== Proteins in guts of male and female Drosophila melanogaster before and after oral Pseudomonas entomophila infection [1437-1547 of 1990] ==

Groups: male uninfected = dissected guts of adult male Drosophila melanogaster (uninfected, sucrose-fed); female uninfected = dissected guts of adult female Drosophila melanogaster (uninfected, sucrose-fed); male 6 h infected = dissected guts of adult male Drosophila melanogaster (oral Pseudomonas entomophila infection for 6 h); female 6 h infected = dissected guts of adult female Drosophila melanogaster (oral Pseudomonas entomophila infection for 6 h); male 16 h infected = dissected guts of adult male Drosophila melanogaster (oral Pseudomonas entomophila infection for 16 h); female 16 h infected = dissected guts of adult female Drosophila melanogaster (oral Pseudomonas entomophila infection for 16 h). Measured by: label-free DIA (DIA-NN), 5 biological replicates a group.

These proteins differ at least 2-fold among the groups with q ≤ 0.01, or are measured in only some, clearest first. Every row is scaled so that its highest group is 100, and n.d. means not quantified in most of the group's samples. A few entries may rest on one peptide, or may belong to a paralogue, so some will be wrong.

BcDNA.LD28120 (out) [Q9V3F9]: male uninfected = 100, female uninfected = 49, male 6 h infected = 81, female 6 h infected = 54, male 16 h infected = 71, female 16 h infected = 50; UDP-glucuronosyltransferase (Ugt303A1) [Q9VGS7]: male uninfected = 100, female uninfected = 40, male 6 h infected = 73, female 6 h infected = 52, male 16 h infected = 59, female 16 h infected = 35; Zinc finger protein 277 (CG9890) [Q9W1V7]: male uninfected = 56, female uninfected = 100, male 6 h infected = n.d., female 6 h infected = 53, male 16 h infected = n.d., female 16 h infected = 36; Testin (Tes) [A1ZAT5]: male uninfected = 47, female uninfected = 100, male 6 h infected = 51, female 6 h infected = 33, male 16 h infected = 69, female 16 h infected = 49; OCIA domain-containing protein 1 (asrij) [Q9W1X9]: male uninfected = 54, female uninfected = 100, male 6 h infected = 49, female 6 h infected = 60, male 16 h infected = 55, female 16 h infected = 52; Acyl-coenzyme A oxidase (Acox57D-p) [Q9W2G9]: male uninfected = 60, female uninfected = 45, male 6 h infected = 100, female 6 h infected = 72, male 16 h infected = 79, female 16 h infected = 75; ORM1-like protein (ORMDL) [Q9VP04]: male uninfected = 50, female uninfected = 100, male 6 h infected = n.d., female 6 h infected = 26, male 16 h infected = n.d., female 16 h infected = n.d.; Uncharacterized protein, isoform B (Dmel\CG1648) [A1Z7Z4]: male uninfected = 54, female uninfected = 36, male 6 h infected = 66, female 6 h infected = 41, male 16 h infected = 100, female 16 h infected = 45; Conserved oligomeric Golgi complex subunit 7 (Cog7) [Q9VAD6]: male uninfected = 36, female uninfected = n.d., male 6 h infected = 93, female 6 h infected = 49, male 16 h infected = 89, female 16 h infected = 100; EG:8D8.4 protein (EG:8D8.4) [O46307]: male uninfected = 57, female uninfected = 100, male 6 h infected = 43, female 6 h infected = 66, male 16 h infected = 58, female 16 h infected = 94; Elongation factor Ts, mitochondrial (mEFTs) [Q9VJC7]: male uninfected = 44, female uninfected = 66, male 6 h infected = 70, female 6 h infected = 72, male 16 h infected = 85, female 16 h infected = 100; Ubiquitin thioesterase Otu1 (Yod1) [Q9VRJ9]: male uninfected = 54, female uninfected = 39, male 6 h infected = 100, female 6 h infected = 62, male 16 h infected = 93, female 16 h infected = 86; Uncharacterized protein, isoform A (Dmel\CG32195) [Q8IQS5]: male uninfected = 67, female uninfected = 46, male 6 h infected = 100, female 6 h infected = 51, male 16 h infected = 97, female 16 h infected = 81; Eukaryotic translation initiation factor 2 subunit 3 (eIF2gamma) [Q24208]: male uninfected = 72, female uninfected = 48, male 6 h infected = 77, female 6 h infected = 89, male 16 h infected = 80, female 16 h infected = 100.
Betaine aldehyde dehydrogenase (betB) [Q1IG69] from Pseudomonas entomophila: male uninfected = n.d., female uninfected = n.d., male 6 h infected = 46, female 6 h infected = 100, male 16 h infected = 38, female 16 h infected = 60; RNA-binding protein Unr (Unr) [B7Z0E2]: male uninfected = 60, female uninfected = 48, male 6 h infected = 87, female 6 h infected = 83, male 16 h infected = 88, female 16 h infected = 100; Cathepsin B1, isoform A (CtsB) [Q9VY87]: male uninfected = 100, female uninfected = 100, male 6 h infected = 74, female 6 h infected = 79, male 16 h infected = 34, female 16 h infected = 46; L-seryl-tRNA(Sec) selenium transferase (selA) [Q1IFP3] from Pseudomonas entomophila: male uninfected = n.d., female uninfected = n.d., male 6 h infected = 50, female 6 h infected = 100, male 16 h infected = 28, female 16 h infected = 58; Spermidine synthase, isoform A (SpdS) [Q9VHA1]: male uninfected = 40, female uninfected = 36, male 6 h infected = 48, female 6 h infected = 60, male 16 h infected = 77, female 16 h infected = 100; Uncharacterized protein, isoform B (CG9524) [A8DYY1]: male uninfected = 71, female uninfected = 100, male 6 h infected = 67, female 6 h infected = 68, male 16 h infected = 56, female 16 h infected = 43; Nucleolar protein 11 (Dmel\CG9300) [Q9VW10]: male uninfected = 45, female uninfected = 59, male 6 h infected = 58, female 6 h infected = 61, male 16 h infected = 65, female 16 h infected = 100; Folylpolyglutamate synthase (Fpgs) [Q9VYL1]: male uninfected = 59, female uninfected = 44, male 6 h infected = 99, female 6 h infected = 67, male 16 h infected = 100, female 16 h infected = 62; Glutathione S transferase T2 (GstT2) [A1Z7X7]: male uninfected = 58, female uninfected = 46, male 6 h infected = 100, female 6 h infected = 85, male 16 h infected = 90, female 16 h infected = 92; Enolase-phosphatase E1 (Enoph) [Q9VN95]: male uninfected = 49, female uninfected = 39, male 6 h infected = 100, female 6 h infected = 61, male 16 h infected = 95, female 16 h infected = 86; FI21439p1 (Dmel\CG3520) [Q9W1Q5]: male uninfected = 64, female uninfected = 39, male 6 h infected = 94, female 6 h infected = 68, male 16 h infected = 89, female 16 h infected = 100; Probable ribosome production factor 1 (CG6712) [Q9VKB4]: male uninfected = 60, female uninfected = 50, male 6 h infected = 45, female 6 h infected = 76, male 16 h infected = 61, female 16 h infected = 100; Autophagy-related 16, isoform F (Atg16) [B7Z0R7]: male uninfected = 54, female uninfected = 49, male 6 h infected = 96, female 6 h infected = 88, male 16 h infected = 100, female 16 h infected = 97; 1-acyl-sn-glycerol-3-phosphate acyltransferase (Agpat2) [Q7KTI0]: male uninfected = 52, female uninfected = 71, male 6 h infected = 47, female 6 h infected = 100, male 16 h infected = 56, female 16 h infected = 88.
Non-specific lethal 1, isoform M (nsl1) [E2QD16]: male uninfected = 61, female uninfected = 100, male 6 h infected = 42, female 6 h infected = 36, male 16 h infected = 48, female 16 h infected = 44; Arylalkylamine N-acetyltransferase 1 (speck) [Q94521]: male uninfected = 100, female uninfected = 58, male 6 h infected = 66, female 6 h infected = 45, male 16 h infected = 69, female 16 h infected = 44; FI02810p (38B.13) [Q9VIP3]: male uninfected = 52, female uninfected = 49, male 6 h infected = 55, female 6 h infected = 87, male 16 h infected = 65, female 16 h infected = 100; Signal peptidase complex catalytic subunit SEC11 (twr) [O97066]: male uninfected = 75, female uninfected = 100, male 6 h infected = 49, female 6 h infected = 77, male 16 h infected = 46, female 16 h infected = 60; Dual specificity calcium/calmodulin-dependent 3',5'-cyclic nucleotide phosphodiesterase 1 (Pde1c) [B7YZV4]: male uninfected = 100, female uninfected = 79, male 6 h infected = 65, female 6 h infected = 59, male 16 h infected = 72, female 16 h infected = 49; Uncharacterized protein, isoform D (CG4196) [E1JIL1]: male uninfected = 61, female uninfected = 100, male 6 h infected = 48, female 6 h infected = 63, male 16 h infected = 47, female 16 h infected = 46; Zinc finger CCHC domain-containing protein 8 homolog (CG4622) [Q2PE14]: male uninfected = 100, female uninfected = 93, male 6 h infected = 62, female 6 h infected = 54, male 16 h infected = 55, female 16 h infected = 43; Multidrug resistance protein 5, isoform E (Dme_CG7627) [A0A0B4KGI0]: male uninfected = 47, female uninfected = 25, male 6 h infected = 65, female 6 h infected = 100, male 16 h infected = 40, female 16 h infected = 48; Activator protein 4 (crp) [Q9V406]: male uninfected = 30, female uninfected = n.d., male 6 h infected = 77, female 6 h infected = n.d., male 16 h infected = 100, female 16 h infected = 53; Proline dehydrogenase 1, mitochondrial (slgA) [Q04499]: male uninfected = 88, female uninfected = 40, male 6 h infected = 84, female 6 h infected = 54, male 16 h infected = 100, female 16 h infected = 65; EG:132E8.1 protein (ssx) [O76876]: male uninfected = 82, female uninfected = 47, male 6 h infected = 100, female 6 h infected = 64, male 16 h infected = 78, female 16 h infected = 63; FI01658p (RpL23A) [Q9W0A8]: male uninfected = 68, female uninfected = 100, male 6 h infected = 51, female 6 h infected = 78, male 16 h infected = 49, female 16 h infected = 74; Homogentisate 1,2-dioxygenase (hmgA) [Q1I500] from Pseudomonas entomophila: male uninfected = n.d., female uninfected = n.d., male 6 h infected = 34, female 6 h infected = 100, male 16 h infected = 30, female 16 h infected = 40; Major heat shock 70 kDa protein Ab (Hsp70Ab/Hsp70Aa) [P02825]: male uninfected = 100, female uninfected = 84, male 6 h infected = 34, female 6 h infected = 96, male 16 h infected = n.d., female 16 h infected = 40.
Guanine nucleotide-binding protein-like 3 homolog (Ns1) [Q8MT06]: male uninfected = 65, female uninfected = 83, male 6 h infected = 47, female 6 h infected = 75, male 16 h infected = 69, female 16 h infected = 100; GH25683p (Dmel\CG4239) [Q9VXG9]: male uninfected = 77, female uninfected = 100, male 6 h infected = 60, female 6 h infected = 58, male 16 h infected = 50, female 16 h infected = 45; Large ribosomal subunit protein bL21 (rplU) [Q1IF15] from Pseudomonas entomophila: male uninfected = n.d., female uninfected = n.d., male 6 h infected = 53, female 6 h infected = 100, male 16 h infected = 49, female 16 h infected = 67; Protein farnesyltransferase subunit beta (Fntb) [Q9VEV7]: male uninfected = 59, female uninfected = 46, male 6 h infected = 94, female 6 h infected = 67, male 16 h infected = 93, female 16 h infected = 100; Hemolectin, isoform A (Hml) [Q9VU94]: male uninfected = 89, female uninfected = 100, male 6 h infected = 49, female 6 h infected = 96, male 16 h infected = 53, female 16 h infected = 57; Lipophorin receptor 1, isoform K (LpR1) [A8JRD0]: male uninfected = 54, female uninfected = 100, male 6 h infected = 25, female 6 h infected = 37, male 16 h infected = 46, female 16 h infected = 28; FI23944p1 (Tsp42Eq) [A1Z6U8]: male uninfected = 81, female uninfected = 100, male 6 h infected = 45, female 6 h infected = 57, male 16 h infected = 30, female 16 h infected = 36; Reduction of Rh1, isoform A (roh) [Q0E8X7]: male uninfected = 62, female uninfected = 100, male 6 h infected = 49, female 6 h infected = 60, male 16 h infected = 47, female 16 h infected = 54; Ragulator complex protein LAMTOR1 (Lamtor1) [Q9VW73]: male uninfected = 54, female uninfected = 40, male 6 h infected = 92, female 6 h infected = 69, male 16 h infected = 100, female 16 h infected = 77; Large ribosomal subunit protein bL35m (mRpL35) [Q8MS27]: male uninfected = 49, female uninfected = 100, male 6 h infected = 39, female 6 h infected = 39, male 16 h infected = 38, female 16 h infected = 34; Ras-related protein Rab-3 (Rab3) [P25228]: male uninfected = 70, female uninfected = 100, male 6 h infected = 72, female 6 h infected = 96, male 16 h infected = 48, female 16 h infected = 65; Mnt, isoform I (Mnt) [M9NGP0]: male uninfected = n.d., female uninfected = 100, male 6 h infected = 28, female 6 h infected = n.d., male 16 h infected = n.d., female 16 h infected = n.d.; Vibrator, isoform B (vib) [A0A0B4KGG5]: male uninfected = 63, female uninfected = 100, male 6 h infected = 59, female 6 h infected = 81, male 16 h infected = 44, female 16 h infected = 70; LD06392p (r2d2) [Q9VLW8]: male uninfected = 62, female uninfected = 53, male 6 h infected = 83, female 6 h infected = 47, male 16 h infected = 100, female 16 h infected = 84.
Integrator complex subunit 3 (IntS3) [Q7PLS8]: male uninfected = 72, female uninfected = 100, male 6 h infected = 56, female 6 h infected = 61, male 16 h infected = 46, female 16 h infected = 56; Probable cytochrome P450 6w1 (Cyp6w1) [Q9V9L1]: male uninfected = 85, female uninfected = 100, male 6 h infected = 61, female 6 h infected = 65, male 16 h infected = 37, female 16 h infected = 54; Tetraspanin (Tsp42Ei) [Q7JZW3]: male uninfected = 64, female uninfected = 100, male 6 h infected = 40, female 6 h infected = 59, male 16 h infected = n.d., female 16 h infected = 50; GEO09626p1 (ND-MLRQ) [Q8SYJ2]: male uninfected = 78, female uninfected = 100, male 6 h infected = 51, female 6 h infected = 70, male 16 h infected = 44, female 16 h infected = 56; CHK domain ov2 (CHKov2) [Q9VBS0]: male uninfected = 67, female uninfected = 38, male 6 h infected = 97, female 6 h infected = 51, male 16 h infected = 100, female 16 h infected = 100; N-succinylarginine dihydrolase (astB) [Q1I6Z6] from Pseudomonas entomophila: male uninfected = n.d., female uninfected = n.d., male 6 h infected = 48, female 6 h infected = 100, male 16 h infected = 37, female 16 h infected = 46; Mitochondrial ribonuclease P protein 1 homolog (rswl) [Q7JUX9]: male uninfected = 74, female uninfected = 97, male 6 h infected = 45, female 6 h infected = 100, male 16 h infected = 54, female 16 h infected = 71; RE05944p (CG10500) [Q8SY25]: male uninfected = 31, female uninfected = n.d., male 6 h infected = 75, female 6 h infected = 100, male 16 h infected = 57, female 16 h infected = 73; Elongator complex protein 1 (Elp1) [Q9VGK7]: male uninfected = 73, female uninfected = 100, male 6 h infected = 48, female 6 h infected = 79, male 16 h infected = 67, female 16 h infected = 75; Small ribosomal subunit protein uS7m (mRpS7) [Q9VKX4]: male uninfected = 64, female uninfected = 44, male 6 h infected = 100, female 6 h infected = 98, male 16 h infected = 84, female 16 h infected = 90; Protein disulfide-isomerase (ERp60) [Q3YMU0]: male uninfected = 76, female uninfected = 47, male 6 h infected = 79, female 6 h infected = 87, male 16 h infected = 86, female 16 h infected = 100; Spaetzle-processing enzyme (SPE) [Q9VCJ8]: male uninfected = 72, female uninfected = 91, male 6 h infected = 39, female 6 h infected = 74, male 16 h infected = 69, female 16 h infected = 100; Protein I'm not dead yet (Indy) [Q9VVT2]: male uninfected = 100, female uninfected = 88, male 6 h infected = 80, female 6 h infected = 60, male 16 h infected = 68, female 16 h infected = 45; Uncharacterized protein, isoform A (Dmel\CG33301) [Q9VL46]: male uninfected = 73, female uninfected = 30, male 6 h infected = 68, female 6 h infected = 53, male 16 h infected = 100, female 16 h infected = 67.
Missing-in-metastasis, isoform F (mim) [A0A0B4JCZ8]: male uninfected = 73, female uninfected = 100, male 6 h infected = 45, female 6 h infected = 39, male 16 h infected = 47, female 16 h infected = 46; Protein CREBRF homolog (REPTOR) [Q9VC61]: male uninfected = 97, female uninfected = 100, male 6 h infected = 80, female 6 h infected = 79, male 16 h infected = 39, female 16 h infected = 52; GH20325p (Dmel\CG13325) [Q7JY04]: male uninfected = 100, female uninfected = 61, male 6 h infected = 71, female 6 h infected = 80, male 16 h infected = 47, female 16 h infected = 58; Caspase-8 (Dredd) [Q8IRY7]: male uninfected = 53, female uninfected = 43, male 6 h infected = 90, female 6 h infected = 100, male 16 h infected = 82, female 16 h infected = 89; Uncharacterized protein, isoform A (Dmel\CG15611) [A1ZAQ4]: male uninfected = 56, female uninfected = 100, male 6 h infected = 48, female 6 h infected = 71, male 16 h infected = 45, female 16 h infected = 42; C-mannosyltransferase dpy-19 homolog (CG6659) [Q9VWR8]: male uninfected = 60, female uninfected = 78, male 6 h infected = 59, female 6 h infected = 100, male 16 h infected = 49, female 16 h infected = 83; Cytokine receptor (dome) [Q9VWE0]: male uninfected = 66, female uninfected = 100, male 6 h infected = 62, female 6 h infected = 85, male 16 h infected = 48, female 16 h infected = 67; Alanine--glyoxylate aminotransferase 2-like (CG8745) [Q9VU95]: male uninfected = 47, female uninfected = 100, male 6 h infected = 33, female 6 h infected = n.d., male 16 h infected = n.d., female 16 h infected = n.d.; LD39986p (Rab10) [O15971]: male uninfected = 88, female uninfected = 100, male 6 h infected = 50, female 6 h infected = 85, male 16 h infected = 45, female 16 h infected = 54; Cytoplasmic tRNA 2-thiolation protein 1 (Ctu1) [Q7JWW5]: male uninfected = 63, female uninfected = 100, male 6 h infected = 31, female 6 h infected = 51, male 16 h infected = 40, female 16 h infected = 36; V-type proton ATPase 16 kDa proteolipid subunit c (Vha16-1) [P23380]: male uninfected = 64, female uninfected = 100, male 6 h infected = 50, female 6 h infected = 64, male 16 h infected = 35, female 16 h infected = 50; LD24355p (Dmel\CG3163) [Q9W1C8]: male uninfected = 61, female uninfected = 100, male 6 h infected = 49, female 6 h infected = 44, male 16 h infected = 53, female 16 h infected = 45; AB hydrolase-1 domain-containing protein (Dmel\CG15879) [Q9W048]: male uninfected = 49, female uninfected = 59, male 6 h infected = 47, female 6 h infected = 100, male 16 h infected = 50, female 16 h infected = 74; Uncharacterized protein, isoform C (Dmel\CG9706) [A0A4D6K3L8]: male uninfected = 66, female uninfected = 100, male 6 h infected = 46, female 6 h infected = 76, male 16 h infected = 37, female 16 h infected = 67.
3',5'-cyclic-AMP phosphodiesterase, isoform I (dnc) [Q9W4T4]: male uninfected = 60, female uninfected = 49, male 6 h infected = 100, female 6 h infected = 71, male 16 h infected = 98, female 16 h infected = 77; GH09650p (Hap40) [Q9VXR6]: male uninfected = 60, female uninfected = 100, male 6 h infected = 42, female 6 h infected = 64, male 16 h infected = 53, female 16 h infected = 46; NADH dehydrogenase [ubiquinone] 1 beta subcomplex subunit 10 (ND-PDSW) [Q9VQR2]: male uninfected = 73, female uninfected = 100, male 6 h infected = 43, female 6 h infected = 64, male 16 h infected = 41, female 16 h infected = 47; HECT-type E3 ubiquitin transferase (Ube3a) [Q9VTH1]: male uninfected = n.d., female uninfected = n.d., male 6 h infected = 57, female 6 h infected = 42, male 16 h infected = 99, female 16 h infected = 100; Glycosyltransferase family 92 protein (EG:103E12.3) [M9PGK1]: male uninfected = 91, female uninfected = 100, male 6 h infected = 40, female 6 h infected = 38, male 16 h infected = n.d., female 16 h infected = n.d.; Phosphopantothenoylcysteine synthetase, isoform C (Ppcs) [E2QD26]: male uninfected = 60, female uninfected = 48, male 6 h infected = 100, female 6 h infected = 59, male 16 h infected = 96, female 16 h infected = 80; Uncharacterized protein, isoform A (Dmel\CG9497) [Q9VMF1]: male uninfected = 100, female uninfected = 65, male 6 h infected = 58, female 6 h infected = 45, male 16 h infected = 50, female 16 h infected = 34; Large ribosomal subunit protein uL14 (RpL23) [P48159]: male uninfected = 70, female uninfected = 100, male 6 h infected = 58, female 6 h infected = 80, male 16 h infected = 50, female 16 h infected = 75; GH10112p (nec) [Q7JWX3]: male uninfected = 34, female uninfected = 49, male 6 h infected = 58, female 6 h infected = 62, male 16 h infected = 55, female 16 h infected = 100; cAMP-dependent protein kinase catalytic subunit 2 (Pka-C2) [P16911]: male uninfected = 72, female uninfected = 100, male 6 h infected = 53, female 6 h infected = 52, male 16 h infected = 49, female 16 h infected = 46; Large ribosomal subunit protein eL19 (RpL19) [P36241]: male uninfected = 69, female uninfected = 100, male 6 h infected = 52, female 6 h infected = 62, male 16 h infected = 44, female 16 h infected = 69; Glutathione S transferase T3, isoform B (GstT3) [E1JJS1]: male uninfected = 32, female uninfected = 62, male 6 h infected = 56, female 6 h infected = 100, male 16 h infected = 46, female 16 h infected = 81; RNA helicase (cg5800) [Q9VX34]: male uninfected = 51, female uninfected = 100, male 6 h infected = 42, female 6 h infected = 74, male 16 h infected = 61, female 16 h infected = 78; Adenosine deaminase (Adgf-A) [Q9VVK5]: male uninfected = 99, female uninfected = 100, male 6 h infected = 60, female 6 h infected = 73, male 16 h infected = 45, female 16 h infected = 48.
FI11325p (Dmel\CG5567) [Q9VVL5]: male uninfected = 72, female uninfected = 67, male 6 h infected = 97, female 6 h infected = 50, male 16 h infected = 100, female 16 h infected = 54; Uncharacterized protein, isoform A (Dmel\CG8925) [Q9VEY1]: male uninfected = 100, female uninfected = 93, male 6 h infected = 79, female 6 h infected = 55, male 16 h infected = 79, female 16 h infected = 35; DSec61alpha (Sec61alpha) [Q8STG9]: male uninfected = 59, female uninfected = 100, male 6 h infected = 50, female 6 h infected = 74, male 16 h infected = 45, female 16 h infected = 61; ER membrane protein complex subunit 10 (EMC10) [Q8IPT0]: male uninfected = 86, female uninfected = 42, male 6 h infected = 70, female 6 h infected = 100, male 16 h infected = 69, female 16 h infected = 83; LD21576p (Nap1) [Q9W1G7]: male uninfected = 62, female uninfected = 48, male 6 h infected = 58, female 6 h infected = 78, male 16 h infected = 67, female 16 h infected = 100; CG15717-PA (Dmel\CG15717) [Q9VYG8]: male uninfected = 68, female uninfected = 49, male 6 h infected = 78, female 6 h infected = 65, male 16 h infected = 100, female 16 h infected = 87; Fatty acid binding protein, isoform C (fabp) [Q8INK3]: male uninfected = 79, female uninfected = 28, male 6 h infected = 63, female 6 h infected = 100, male 16 h infected = 59, female 16 h infected = 72; Bekka (Bka) [Q9VL75]: male uninfected = 67, female uninfected = 100, male 6 h infected = 43, female 6 h infected = 89, male 16 h infected = 57, female 16 h infected = 100; UPAR/Ly6 domain-containing protein cold (cold) [Q9VPR7]: male uninfected = 99, female uninfected = 100, male 6 h infected = 48, female 6 h infected = 44, male 16 h infected = 58, female 16 h infected = 42; alpha-1,2-Mannosidase (Edem1) [M9PG98]: male uninfected = 94, female uninfected = 75, male 6 h infected = 97, female 6 h infected = 36, male 16 h infected = 100, female 16 h infected = 47; Entomoglyceroporin 2, isoform C (Eglp2) [A0A0C4DHF9]: male uninfected = 100, female uninfected = 65, male 6 h infected = 26, female 6 h infected = n.d., male 16 h infected = n.d., female 16 h infected = n.d.; LD33689p (R5_2R:11947059..11948303) [Q7K4L9]: male uninfected = 100, female uninfected = 86, male 6 h infected = 72, female 6 h infected = 83, male 16 h infected = 40, female 16 h infected = n.d.; GH04039p (Dmel\CG3625) [Q9VPN0]: male uninfected = 56, female uninfected = 100, male 6 h infected = 34, female 6 h infected = 46, male 16 h infected = 30, female 16 h infected = 47.